**Urinary bile acids and free fatty acids in healthy adults and in gallstone patients with two traditional Chinese medicine syndromes**

Urine came from healthy adults and from gallstone patients whom traditional Chinese medicine practitioners had classed as either 'Liver Qi Stagnation' or 'Liver-Gallbladder Damp-Heat'. Bile acids, including their sulfated and glycine- or taurine-conjugated forms, and free fatty acids were quantified by targeted reversed-phase LC-MS/MS. Sulfation at the 3-position makes bile acids more water-soluble and is a main route for excreting them in urine, particularly when bile flow is impaired.

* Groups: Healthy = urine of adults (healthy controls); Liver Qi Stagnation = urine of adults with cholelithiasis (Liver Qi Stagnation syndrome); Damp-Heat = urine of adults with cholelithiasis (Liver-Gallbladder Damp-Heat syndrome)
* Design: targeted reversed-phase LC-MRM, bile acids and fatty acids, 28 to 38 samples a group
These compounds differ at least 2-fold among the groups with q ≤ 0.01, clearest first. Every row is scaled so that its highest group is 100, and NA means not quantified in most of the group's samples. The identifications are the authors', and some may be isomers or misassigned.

Name	Healthy	Liver Qi Stagnation	Damp-Heat
Glycocholic acid 3-sulfate	11	19	100
Glycochenodeoxycholic acid 3-sulfate	19	17	100
Chenodeoxycholic acid 3-sulfate	28	34	100
omega-Muricholic acid	44	37	100
Norcholic acid	45	69	100

The rows that vary are all bile acids, and all peak in the Damp-Heat group. Three are 3-sulfates (of glycocholic, glycochenodeoxycholic and chenodeoxycholic acid), the forms the kidney excretes when bile acids build up in the circulation.